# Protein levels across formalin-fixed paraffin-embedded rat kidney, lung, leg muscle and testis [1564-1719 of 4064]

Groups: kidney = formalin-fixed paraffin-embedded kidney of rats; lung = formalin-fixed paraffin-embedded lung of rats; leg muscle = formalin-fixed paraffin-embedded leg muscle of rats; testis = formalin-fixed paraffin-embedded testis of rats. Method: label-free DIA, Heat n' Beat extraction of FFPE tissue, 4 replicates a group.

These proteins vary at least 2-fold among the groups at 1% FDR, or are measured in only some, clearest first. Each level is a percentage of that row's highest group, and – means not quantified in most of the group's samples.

Abi1 (Abl interactor 1): kidney = 64, lung = 100, leg muscle = 55, testis = 22; Nmt2 (Glycylpeptide N-tetradecanoyltransferase): kidney = 15, lung = 10, leg muscle = –, testis = 100; Plin1 (Perilipin-1): kidney = –, lung = 6, leg muscle = 100, testis = –; Stx6 (Syntaxin-6): kidney = 79, lung = 100, leg muscle = –, testis = 25; Gbp5 (Guanylate binding protein 5): kidney = 12, lung = 100, leg muscle = –, testis = 8; Mrps11: kidney = 100, lung = 16, leg muscle = 39, testis = 43; Vat1 (Synaptic vesicle membrane protein VAT-1 homolog): kidney = 63, lung = 100, leg muscle = 30, testis = 30; Rab11fip1 (Rab11 family-interacting protein 1): kidney = 17, lung = 50, leg muscle = –, testis = 100; Myl7 (Myosin light chain 7): kidney = 14, lung = 100, leg muscle = –, testis = –; Hspd1l1 (60 kDa heat shock protein, mitochondrial): kidney = 100, lung = 38, leg muscle = 8, testis = 14; Tmed5 (LRRG00120): kidney = 59, lung = 100, leg muscle = 78, testis = 23; Rap1b (Ras-related protein Rap-1b): kidney = 51, lung = 100, leg muscle = 26, testis = 33; Golm2: kidney = –, lung = 16, leg muscle = –, testis = 100; Myo6 (Unconventional myosin-VI): kidney = 100, lung = 36, leg muscle = –, testis = 32; Fbn1 (Fibrillin-1): kidney = 29, lung = 88, leg muscle = 100, testis = 27; Tsn: kidney = 30, lung = 31, leg muscle = 31, testis = 100; RT1-Db1 (Rano class II histocompatibility antigen, D-1 beta chain): kidney = 41, lung = 100, leg muscle = 85, testis = 10; Pfkfb2 (6-phosphofructo-2-kinase/fructose-2,6-bisphosphatase 2): kidney = 30, lung = 29, leg muscle = 82, testis = 100; Hnrnpm (Heterogeneous nuclear ribonucleoprotein M): kidney = 43, lung = 48, leg muscle = 28, testis = 100; Vwa8 (von Willebrand factor A domain-containing protein 8): kidney = 100, lung = 27, leg muscle = 45, testis = 26.
Pon2 (Serum paraoxonase/arylesterase 2): kidney = 42, lung = 100, leg muscle = 48, testis = 26; Ppp2r5a (Serine/threonine-protein phosphatase 2A 56 kDa regulatory subunit): kidney = 47, lung = 57, leg muscle = 100, testis = 22; Pacsin2 (Protein kinase C and casein kinase substrate in neurons 2): kidney = 100, lung = 57, leg muscle = 20, testis = 21; Ift74 (Intraflagellar transport 74): kidney = 8, lung = 35, leg muscle = –, testis = 100; RT1-CE5: kidney = 27, lung = 100, leg muscle = –, testis = 24; Canx (Calnexin): kidney = 63, lung = 63, leg muscle = 27, testis = 100; Uqcrh (Cytochrome b-c1 complex subunit 6, mitochondrial): kidney = 100, lung = 19, leg muscle = 87, testis = 61; Ugt1a6: kidney = 100, lung = 18, leg muscle = 15, testis = 25; Sdhaf1 (Succinate dehydrogenase assembly factor 1, mitochondrial): kidney = 100, lung = 20, leg muscle = 60, testis = 95; Parvb (Parvin, beta): kidney = 14, lung = 100, leg muscle = –, testis = –; Lama1: kidney = 100, lung = 23, leg muscle = –, testis = 28; Sap18 (Histone deacetylase complex subunit SAP18): kidney = 44, lung = 67, leg muscle = 27, testis = 100; Tacc1 (Transforming, acidic coiled-coil containing protein 1): kidney = 18, lung = 75, leg muscle = 100, testis = 87; Exosc1 (Exosome component 1): kidney = 21, lung = 36, leg muscle = 100, testis = 54; Rbm14 (RNA-binding protein 14): kidney = 43, lung = 46, leg muscle = 25, testis = 100; Atp5mf (ATP synthase F(0) complex subunit f, mitochondrial): kidney = 100, lung = 20, leg muscle = 81, testis = 22; Casc3 (Protein CASC3): kidney = 16, lung = 29, leg muscle = –, testis = 100; Snx12 (Sorting nexin 12): kidney = 100, lung = 43, leg muscle = 20, testis = 24; Dynll2 (Dynein light chain 2, cytoplasmic): kidney = 41, lung = 27, leg muscle = 23, testis = 100; Inf2 (Inverted formin-2): kidney = 14, lung = 100, leg muscle = 30, testis = 17.
Itih1 (Inter-alpha-trypsin inhibitor heavy chain H1): kidney = 39, lung = 100, leg muscle = 51, testis = 22; Hcfc2 (Host cell factor 2): kidney = –, lung = 12, leg muscle = –, testis = 100; ENSRNOG00000065048: kidney = 15, lung = 12, leg muscle = 100, testis = 8; Vcpip1 (Deubiquitinating protein VCPIP1): kidney = 28, lung = 40, leg muscle = –, testis = 100; Ddt (D-dopachrome decarboxylase): kidney = 100, lung = 34, leg muscle = 24, testis = 43; Srsf9 (Serine/arginine-rich splicing factor 9): kidney = 21, lung = 40, leg muscle = –, testis = 100; Cmas (N-acylneuraminate cytidylyltransferase): kidney = 73, lung = 52, leg muscle = 24, testis = 100; Slc9a6 (Sodium/hydrogen exchanger 6): kidney = 75, lung = 100, leg muscle = 42, testis = 29; Atxn3 (Ataxin-3): kidney = –, lung = 19, leg muscle = –, testis = 100; Mrpl43 (Large ribosomal subunit protein mL43): kidney = 100, lung = 20, leg muscle = 47, testis = 55; Abca8a (ATP-binding cassette, subfamily A (ABC1), member 8a): kidney = 22, lung = 100, leg muscle = 77, testis = –; Coro1a (Coronin-1A): kidney = 38, lung = 100, leg muscle = 70, testis = 5; Nceh1 (Neutral cholesterol ester hydrolase 1): kidney = 27, lung = 100, leg muscle = 37, testis = 9; Sgcg (Gamma-sarcoglycan): kidney = –, lung = 15, leg muscle = 100, testis = –; AABR07071101.1 (Glyceraldehyde-3-phosphate dehydrogenase): kidney = –, lung = 10, leg muscle = 100, testis = –; Isoc2a (Isochorismatase domain containing 2A): kidney = 100, lung = 22, leg muscle = 22, testis = 35; Rcn1 (Reticulocalbin-1): kidney = 30, lung = 100, leg muscle = 64, testis = 68; Khdrbs1 (KH domain-containing, RNA-binding, signal transduction-associated protein 1): kidney = 36, lung = 47, leg muscle = 27, testis = 100; Acot9 (Acyl-CoA thioesterase 9): kidney = 100, lung = 66, leg muscle = 30, testis = 21; Arpin (Arpin): kidney = 56, lung = 100, leg muscle = –, testis = 17.
Atp5mg (ATP synthase F(0) complex subunit g, mitochondrial): kidney = 94, lung = 24, leg muscle = 100, testis = 31; Pck2 (phosphoenolpyruvate carboxykinase (GTP)): kidney = 100, lung = 50, leg muscle = 39, testis = 15; Tmed4 (Transmembrane p24 trafficking protein 4): kidney = 68, lung = 39, leg muscle = 24, testis = 100; Iqgap2 (IQ motif containing GTPase activating protein 2): kidney = 100, lung = 25, leg muscle = 65, testis = 39; Snrpa (U1 small nuclear ribonucleoprotein A): kidney = 40, lung = 47, leg muscle = 25, testis = 100; Rab11b (Ras-related protein Rab-11B): kidney = 100, lung = 75, leg muscle = 34, testis = 68; Hk2 (Hexokinase-2): kidney = 22, lung = 18, leg muscle = 100, testis = 53; Cpne3 (Copine 3): kidney = 82, lung = 100, leg muscle = 45, testis = 29; Clpb (ClpB family mitochondrial disaggregase): kidney = 90, lung = 26, leg muscle = 51, testis = 100; Nudt16l1 (Tudor-interacting repair regulator protein): kidney = 30, lung = 25, leg muscle = 21, testis = 100; Mcm7: kidney = 26, lung = 55, leg muscle = –, testis = 100; Tars2 (Threonine--tRNA ligase, mitochondrial): kidney = 100, lung = 16, leg muscle = 52, testis = 49; Calm2 (Calmodulin 1): kidney = 22, lung = 54, leg muscle = 33, testis = 100; Ranbp9 (RAN binding protein 9): kidney = 27, lung = 33, leg muscle = 54, testis = 100; Cgnl1 (Cingulin-like 1): kidney = 100, lung = 43, leg muscle = –, testis = 20; Usp47 (Ubiquitin carboxyl-terminal hydrolase 47): kidney = 40, lung = 32, leg muscle = 47, testis = 100; Timm9 (Mitochondrial import inner membrane translocase subunit Tim9): kidney = 100, lung = 21, leg muscle = –, testis = 42; Chp1 (Calcineurin B homologous protein 1): kidney = 92, lung = 55, leg muscle = 100, testis = 19; Nr3c1 (Glucocorticoid receptor): kidney = 53, lung = 100, leg muscle = 88, testis = 17; Por (NADPH--cytochrome P450 reductase): kidney = 100, lung = 72, leg muscle = 29, testis = 40.
Septin8 (Septin): kidney = 62, lung = 100, leg muscle = 79, testis = 25; Cdk5rap3 (CDK5 regulatory subunit-associated protein 3): kidney = 39, lung = 35, leg muscle = 27, testis = 100; Mgmt (Methylated-DNA--protein-cysteine methyltransferase): kidney = 40, lung = 100, leg muscle = –, testis = 17; Vars2 (Valine--tRNA ligase, mitochondrial): kidney = 100, lung = 12, leg muscle = –, testis = 50; Gtpbp3 (5-taurinomethyluridine-[tRNA] synthase subunit GTPB3, mitochondrial): kidney = 100, lung = 33, leg muscle = –, testis = 14; Eftud2: kidney = 46, lung = 57, leg muscle = 31, testis = 100; Ilf2 (Interleukin enhancer-binding factor 2): kidney = 37, lung = 35, leg muscle = 30, testis = 100; Cul3 (Cullin-3): kidney = 27, lung = 30, leg muscle = 27, testis = 100; Fgl2 (Fibrinogen-like 2): kidney = 22, lung = 100, leg muscle = 26, testis = 32; Mcrip1 (Mapk-regulated corepressor-interacting protein 1): kidney = 26, lung = 32, leg muscle = –, testis = 100; Cdc42ep1 (Cdc42 effector protein 1): kidney = 26, lung = 100, leg muscle = –, testis = –; Appl2 (DCC-interacting protein 13-beta): kidney = 24, lung = 25, leg muscle = –, testis = 100; Atg3 (Ubiquitin-like-conjugating enzyme ATG3): kidney = 62, lung = 95, leg muscle = 27, testis = 100; Serpina6 (Corticosteroid-binding globulin): kidney = 14, lung = 100, leg muscle = 30, testis = 18; Ppip5k2 (Inositol hexakisphosphate and diphosphoinositol-pentakisphosphate kinase): kidney = 26, lung = 29, leg muscle = –, testis = 100; Nfatc2ip (NFATC2-interacting protein): kidney = 19, lung = 20, leg muscle = –, testis = 100; Ppm1h (Protein phosphatase 1H): kidney = 100, lung = 33, leg muscle = –, testis = 20; Ppp3cc: kidney = 14, lung = 20, leg muscle = 49, testis = 100; Dock9 (Dedicator of cytokinesis 9): kidney = 27, lung = 100, leg muscle = –, testis = 19; Myh10 (Myosin-10): kidney = 23, lung = 100, leg muscle = 40, testis = 19.
Heph (Hephaestin): kidney = 17, lung = 100, leg muscle = –, testis = –; Efnb1 (Ephrin-B1): kidney = 41, lung = 100, leg muscle = –, testis = 18; Ppcs (Phosphopantothenate--cysteine ligase): kidney = 100, lung = 11, leg muscle = 21, testis = 26; Txn2 (Thioredoxin, mitochondrial): kidney = 100, lung = 31, leg muscle = 53, testis = 25; Mrgbp (MRG domain binding protein): kidney = 15, lung = 28, leg muscle = –, testis = 100; Ywhaq (14-3-3 protein theta): kidney = 51, lung = 94, leg muscle = 28, testis = 100; Hnrnpdl (Heterogeneous nuclear ribonucleoprotein D-like): kidney = 28, lung = 42, leg muscle = 46, testis = 100; Cul4a: kidney = 30, lung = 35, leg muscle = 58, testis = 100; Sgpp1 (Sphingosine-1-phosphate phosphatase 1): kidney = 100, lung = 27, leg muscle = 16, testis = 33; Mapre2 (Microtubule-associated protein RP/EB family member 2): kidney = 40, lung = 100, leg muscle = –, testis = 11; Atp2a1 (Sarcoplasmic/endoplasmic reticulum calcium ATPase 1): kidney = 5, lung = –, leg muscle = 100, testis = –; Pcbp2 (Poly(rC) binding protein 2): kidney = 45, lung = 51, leg muscle = 27, testis = 100; Wdr1 (WD repeat-containing protein 1): kidney = 73, lung = 92, leg muscle = 100, testis = 36; Mien1 (Migration and invasion enhancer 1): kidney = 68, lung = 31, leg muscle = 41, testis = 100; Lpp (Lipoma-preferred partner homolog): kidney = 45, lung = 100, leg muscle = 27, testis = 33; P16391 (RT1 class I histocompatibility antigen, AA alpha chain): kidney = 28, lung = 100, leg muscle = 31, testis = 20; Trmt5 (tRNA (guanine(37)-N1)-methyltransferase): kidney = 31, lung = 23, leg muscle = –, testis = 100; Slc5a1 (Sodium/glucose cotransporter 1): kidney = 100, lung = 15, leg muscle = –, testis = –; Aldh5a1 (Succinate-semialdehyde dehydrogenase, mitochondrial): kidney = 58, lung = 21, leg muscle = 100, testis = 28; Tbc1d15 (TBC1 domain family, member 15): kidney = 32, lung = 58, leg muscle = 20, testis = 100.
Yrdc (Threonylcarbamoyl-AMP synthase): kidney = 18, lung = 27, leg muscle = –, testis = 100; Acad11 (Acyl-CoA dehydrogenase family member 11): kidney = 100, lung = 23, leg muscle = 35, testis = 65; Sf3a3 (Splicing factor 3a, subunit 3): kidney = 44, lung = 53, leg muscle = 25, testis = 100; Acsm3 (Acyl-coenzyme A synthetase ACSM3, mitochondrial): kidney = 100, lung = 76, leg muscle = –, testis = 10; Klkb1 (Plasma kallikrein): kidney = 11, lung = 100, leg muscle = –, testis = –; Serpinf2 (Serpin family F member 2): kidney = 39, lung = 100, leg muscle = 34, testis = 21; Mrpl41 (Large ribosomal subunit protein mL41): kidney = 100, lung = 23, leg muscle = 57, testis = 48; Sirt1: kidney = 18, lung = 24, leg muscle = –, testis = 100; Anxa7: kidney = 72, lung = 100, leg muscle = 43, testis = 32; Eif4e (Eukaryotic translation initiation factor 4E): kidney = 33, lung = 33, leg muscle = 25, testis = 100; Slc22a5 (Organic cation/carnitine transporter 2): kidney = 100, lung = –, leg muscle = –, testis = 22; Man2b1 (Alpha-mannosidase): kidney = 100, lung = 49, leg muscle = 30, testis = 38; Aldh1a2 (Retinal dehydrogenase 2): kidney = 21, lung = 67, leg muscle = 36, testis = 100; Wars2 (tryptophan--tRNA ligase): kidney = 100, lung = 20, leg muscle = –, testis = 31; Fam120a (Family with sequence similarity 120 member A): kidney = 100, lung = 92, leg muscle = 51, testis = 34; Ahsg (Alpha-2-HS-glycoprotein): kidney = 49, lung = 100, leg muscle = 49, testis = 26; Ampd3 (AMP deaminase): kidney = 25, lung = 13, leg muscle = 100, testis = 16; Mrps27: kidney = 100, lung = 18, leg muscle = 41, testis = 43; F2 (Prothrombin): kidney = 24, lung = 100, leg muscle = 23, testis = 19; LOC102548506: kidney = –, lung = 17, leg muscle = 100, testis = 94.
Rpap3 (RNA polymerase II-associated protein 3): kidney = 24, lung = 28, leg muscle = 100, testis = 72; Unc119 (Protein unc-119 homolog A): kidney = 60, lung = 28, leg muscle = 14, testis = 100; Slk (STE20-like serine/threonine-protein kinase): kidney = 49, lung = 100, leg muscle = 62, testis = 33; Poldip3 (Polymerase delta-interacting protein 3): kidney = 37, lung = 63, leg muscle = 20, testis = 100; Cars2 (cysteine--tRNA ligase): kidney = 100, lung = 33, leg muscle = 56, testis = 31; Tymp: kidney = 100, lung = 18, leg muscle = –, testis = 28; Naa11 (N-alpha-acetyltransferase 11): kidney = 42, lung = 30, leg muscle = 53, testis = 100; Trap1 (Heat shock protein 75 kDa, mitochondrial): kidney = 100, lung = 30, leg muscle = 37, testis = 72; Hdhd3: kidney = 100, lung = 33, leg muscle = 29, testis = 25; Mal2 (MAL2A): kidney = 18, lung = 100, leg muscle = –, testis = –; Mrps15 (Small ribosomal subunit protein uS15m): kidney = 100, lung = 13, leg muscle = 82, testis = 38; Snx6 (Sorting nexin): kidney = 100, lung = 71, leg muscle = 25, testis = 50; Lypla1 (Acyl-protein thioesterase 1): kidney = 100, lung = 36, leg muscle = 41, testis = 52; Ivns1abp (Influenza virus NS1A binding protein): kidney = 100, lung = 18, leg muscle = –, testis = 39; Ola1 (Obg-like ATPase 1): kidney = 42, lung = 34, leg muscle = 100, testis = 47; Ewsr1 (RNA-binding protein EWS): kidney = 29, lung = 35, leg muscle = 24, testis = 100.